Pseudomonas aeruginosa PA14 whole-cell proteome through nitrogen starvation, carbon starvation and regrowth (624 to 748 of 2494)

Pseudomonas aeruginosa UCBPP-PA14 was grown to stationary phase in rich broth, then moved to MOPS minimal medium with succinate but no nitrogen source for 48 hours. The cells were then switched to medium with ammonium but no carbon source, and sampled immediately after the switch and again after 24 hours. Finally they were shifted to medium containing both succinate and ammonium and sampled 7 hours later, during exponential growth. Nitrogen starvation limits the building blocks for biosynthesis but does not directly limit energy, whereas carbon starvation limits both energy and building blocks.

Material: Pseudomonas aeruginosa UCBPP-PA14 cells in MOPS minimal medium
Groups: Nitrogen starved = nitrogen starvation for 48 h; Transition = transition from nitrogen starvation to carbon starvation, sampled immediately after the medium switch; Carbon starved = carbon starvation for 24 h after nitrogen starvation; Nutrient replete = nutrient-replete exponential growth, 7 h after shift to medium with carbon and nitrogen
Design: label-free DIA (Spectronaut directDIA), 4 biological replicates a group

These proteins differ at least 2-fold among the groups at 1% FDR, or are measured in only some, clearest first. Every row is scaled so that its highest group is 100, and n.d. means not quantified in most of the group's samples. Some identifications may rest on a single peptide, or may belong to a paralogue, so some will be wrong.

gene name	protein id	protein name	Nitrogen starved	Transition	Carbon starved	Nutrient replete
PA14_00730	A0A0H2ZK13	Lipoprotein	88	80	100	16
pslJ	A0A0H2ZB22	O-antigen ligase-related domain-containing protein	100	80	93	5
pilF	A0A0H2ZFC5	Type 4 fimbrial biogenesis protein PilF	30	28	14	100
PA14_16020	A0A0H2ZET5	Bacteriophage N4 adsorption protein B	64	100	93	11
cysN	A0A0H2ZGI7	Multifunctional fusion protein	21	27	23	100
PA14_09660	A0A0H2ZF57	Putative AMP-binding enzyme	10	100	96	24
PA14_06300	A0A0H2ZLA2	Putative acetyltransferase, GNAT family	100	82	87	12
rplW	Q02T78	Large ribosomal subunit protein uL23	26	24	24	100
PA14_53750	A0A0H2Z737	Aminotran_5 domain-containing protein	100	82	85	15
PA14_68940	A0A0H2ZIT7	Uncharacterized protein	27	16	8	100
PA14_40780	A0A0H2Z9K9	DUF934 domain-containing protein	10	24	23	100
rplF	Q02T65	Large ribosomal subunit protein uL6	20	25	27	100
PA14_67210	A0A0H2ZIS6	Sel1 repeat family protein	12	17	n.d.	100
PA14_10530	A0A0H2ZG17	Putative transcriptional regulator, GntR family	100	69	66	6
speB1	A0A0H2ZKZ0	Agmatinase	8	19	11	100
rplR	Q02T64	Large ribosomal subunit protein uL18	21	24	23	100
zapE	A0A0H2ZGZ2	Cell division protein ZapE	21	22	23	100
rpsE	Q02T63	Small ribosomal subunit protein uS5	26	26	24	100
yhhW	A0A0H2Z896	Putative pirin protein	88	82	100	15
nqrA	Q02PG3	Na(+)-translocating NADH-quinone reductase subunit A	31	26	23	100
yegD	A0A0H2ZI21	Putative heat shock protein	8	9	7	100
rpmD	Q02T62	Large ribosomal subunit protein uL30	28	24	26	100
PA14_50500	A0A0H2Z7J5	Acetyl-CoA carboxylase alpha subunit	81	97	100	18
PA14_52380	A0A0H2Z685	Cytochrome b561	58	80	100	9
PA14_10770	A0A0H2ZG06	Histidine kinase	90	87	100	12
PA14_46270	A0A0H2Z7K4	DNA helicase	4	10	n.d.	100
PA14_30580	A0A0H2ZC41	Putative transcriptional regulator, LuxR family	100	48	10	84
wzz	A0A0H2ZDL1	O-antigen chain length regulator	15	16	11	100
PA14_22380	A0A0H2ZDI0	Putative nuclease	36	100	82	15
PA14_54660	A0A0H2Z6R7	Probable enoyl-CoA hydratase/isomerase	100	86	97	24
PA14_13190	A0A0H2ZFI7	PINc domain-containing protein	84	76	100	18
PA14_51090	A0A0H2Z7M3	Probable short-chain dehydrogenase	22	26	32	100
PA14_36420	A0A0H2ZAU7	Histidine kinase	100	87	77	17
rplI	Q02F86	Large ribosomal subunit protein bL9	22	24	23	100
PA14_53810	A0A0H2Z732	Activator of Hsp90 ATPase homologue 1/2-like C-terminal domain-containing protein	89	82	100	20
PA14_16560	A0A0H2ZDR1	Putative lipoprotein	85	100	99	20
rplY	Q02G03	Large ribosomal subunit protein bL25	23	21	20	100
PA14_41500	A0A0H2Z9V3	Putative lyase	100	70	33	4
nfeD	A0A0H2ZK87	Putative membrane-bound protease	72	60	100	12
PA14_53840	A0A0H2Z6Q4	DUF3509 domain-containing protein	5	7	7	100
PA14_46310	A0A0H2Z8Q0	Putative ester cyclase	88	87	100	20
exsC	A0A0H2Z9R7	Exoenzyme S synthesis protein C	n.d.	6	n.d.	100
phzB2	Q02L47	Phenazine biosynthesis protein PhzB 2	100	58	19	1
PA14_03360	A0A0H2ZK79	DUF3944 domain-containing protein	33	25	17	100
PA14_61870	A0A0H2ZHY0	Dipeptidase	100	62	14	58
PA14_33840	A0A0H2ZA62	Putative transcriptional regulator	15	13	2	100
PA14_47410	Q02JE0	UPF0260 protein PA14_47410	8	14	n.d.	100
PA14_22500	A0A0H2ZDH1	Possible protein-disulfide isomerase	23	21	9	100
PA14_33440	A0A0H2ZBG9	Putative transcriptional regulator, LysR family	94	88	100	23
lpd3	A0A0H2ZHZ0	Dihydrolipoyl dehydrogenase	97	81	100	21
PA14_44760	A0A0H2Z908	Putative xanthine dehydrogenase accessory factor X	37	44	100	16
catC	A0A0H2ZAG6	Muconolactone Delta-isomerase	100	61	62	5
nirB	A0A0H2Z9X8	Assimilatory nitrite reductase large subunit	100	6	n.d.	n.d.
tnpT	A0A0H2Z9R3	Cointegrate resolution protein T	23	27	25	100
rplQ	Q02T54	Large ribosomal subunit protein bL17	19	25	23	100
PA14_03710	A0A0H2ZK99	DUF2292 domain-containing protein	86	55	6	100
PA14_25620	A0A0H2ZCW3	23S rRNA accumulation protein YceD	19	21	23	100
fumC2	A0A0H2Z7H8	Fumarate hydratase class II	96	85	100	20
oprD3	A0A0H2ZBQ5	Putative outer membrane protein	8	7	8	100
PA14_50590	A0A0H2Z6Q5	Probable heat shock protein (Hsp90 family)	14	20	18	100
trmB	Q02U31	tRNA (guanine-N(7)-)-methyltransferase	23	23	24	100
mtlE	A0A0H2ZA17	Putative binding protein component of ABC maltose/mannitol transporter	48	81	100	15
PA14_34770	A0A0H2Z9Z3	Putative ABC transporter, periplasmic binding protein	99	100	98	7
PA14_70920	A0A0H2ZJG7	Putative major facilitator family transporter	8	11	9	100
PA14_15350	A0A0H2ZE01	Putative integrase	24	24	23	100
rlmN	Q02RW0	Dual-specificity RNA methyltransferase RlmN	29	30	19	100
PA14_19700	A0A0H2ZEC8	Putative class II aldolase/adducin domain protein	29	39	100	12
rpmA	Q02GB0	Large ribosomal subunit protein bL27	25	26	23	100
rplK	Q02T91	Large ribosomal subunit protein uL11	24	26	25	100
ygiM	A0A0H2ZFX5	Putative SH3 domain protein	21	24	13	100
PA14_65040	A0A0H2ZIG4	Putative mechanosensitive ion channel family protein	100	97	91	11
pscD	A0A0H2Z9H1	Type III export protein PscD	9	14	14	100
mapB	A0A0H2ZCH9	Methionine aminopeptidase	7	15	9	100
cirA	A0A0H2ZA72	Putative TonB-dependent receptor	41	100	95	5
cas1	Q02ML7	CRISPR-associated endonuclease Cas1	35	27	5	100
lon	A0A0H2Z9W7	Lon protease	23	24	30	100
PA14_54240	A0A0H2Z6U3	Uncharacterized protein	15	100	48	n.d.
PA14_24920	A0A0H2ZD77	Putative transcriptional regulator	14	25	19	100
rbsB	A0A0H2ZA91	Binding protein component of ABC ribose transporter	93	100	96	23
hmgA	Q02LF6	Homogentisate 1,2-dioxygenase	100	56	46	12
PA14_56510	A0A0H2ZGR6	YceI domain-containing protein	100	91	77	18
czrR	A0A0H2ZBU2	Putative DNA-binding heavy metal response regulator	12	10	11	100
leuC	Q02PT4	3-isopropylmalate dehydratase large subunit	30	30	23	100
rplC	Q02T80	Large ribosomal subunit protein uL3	22	24	21	100
PA14_63210	A0A0H2ZHQ4	Putative two-component response regulator	100	80	86	17
rplO	Q02T61	Large ribosomal subunit protein uL15	22	24	24	100
yaeL	A0A0H2ZDI4	Zinc metalloprotease	17	22	8	100
PA14_48020	A0A0H2Z814	Putative L-malate dehydrogenase	100	85	87	21
cztS	A0A0H2ZAH8	Sensor protein	11	11	5	100
cysB	A0A0H2Z9D1	Transcriptional regulator CysB	100	84	94	22
PA14_19350	A0A0H2ZE57	Putative peptidase or cellulase	100	76	83	17
PA14_28820	A0A0H2ZCG3	Tellurite resistance protein TerB	26	16	6	100
PA14_28840	A0A0H2ZB69	Putative helicase	4	3	n.d.	100
PA14_31510	A0A0H2ZBP4	Putative short-chain dehydrogenase	73	73	100	21
PA14_49900	A0A0H2Z6V5	Probable outer membrane protein	100	95	91	22
sucA	A0A0H2Z9D0	Oxoglutarate dehydrogenase (succinyl-transferring)	30	26	27	100
PA14_11140	A0A0H2ZG18	Putative nonribosomal peptide synthetase	100	62	56	4
rnhB	Q02RB4	Ribonuclease HII	8	12	9	100
PA14_29180	A0A0H2ZCD1	Putative transcriptional regulator, AraC family	82	100	64	16
PA14_51110	A0A0H2Z7W0	Probable enoyl-CoA hydratase/isomerase	7	21	7	100
rplS	Q02RL5	Large ribosomal subunit protein bL19	22	24	26	100
PA14_65050	A0A0H2ZIB6	Putative putative cysteine protease	85	84	100	10
rplB	Q02T77	Large ribosomal subunit protein uL2	24	22	24	100
rplE	Q02T68	Large ribosomal subunit protein uL5	27	28	27	100
hflX	A0A0H2ZH96	GTPase HflX	11	15	13	100
glpE	Q02TH4	Thiosulfate sulfurtransferase GlpE	17	36	13	100
PA14_49880	A0A0H2Z822	YfiR family protein	100	81	85	17
PA14_26990	A0A0H2ZCV8	Terminase	99	92	100	14
PA14_23480	A0A0H2ZDM5	Putative competence protein	13	24	n.d.	100
PA14_36130	A0A0H2Z9P2	Tripartite tricarboxylate transporter substrate binding protein	14	13	8	100
flgD	A0A0H2Z7T3	Basal-body rod modification protein FlgD	35	33	13	100
rpsP	Q02RL8	Small ribosomal subunit protein bS16	27	26	26	100
rplX	Q02T69	Large ribosomal subunit protein uL24	17	21	20	100
maeB	A0A0H2ZIP4	Malic enzyme	23	26	29	100
PA14_66690	A0A0H2ZIG1	Putative protease	73	79	100	23
piuB	A0A0H2ZGW8	Probable oxidoreductase	12	15	18	100
PA14_14150	Q02S14	UPF0213 protein PA14_14150	n.d.	22	5	100
mdcA	A0A0H2ZKD9	Malonate decarboxylase alpha subunit	19	79	100	10
PA14_28200	A0A0H2ZCL4	DUF3592 domain-containing protein	8	13	4	100
cobD	A0A0H2Z8E8	Cobalamin biosynthesis protein CobD	7	3	7	100
ppiD	A0A0H2ZA00	Putative peptidyl-prolyl cis-trans isomerase D	26	24	23	100
ilvI	A0A0H2ZGQ7	Acetolactate synthase	22	33	36	100
PA14_10210	A0A0H2ZG87	Putative oxidoreductase	15	14	11	100
nasS	A0A0H2Z9Y4	Nitrate-binding protein NasS	100	67	54	8
PA14_04010	A0A0H2ZKB4	Transcriptional regulator	100	92	90	21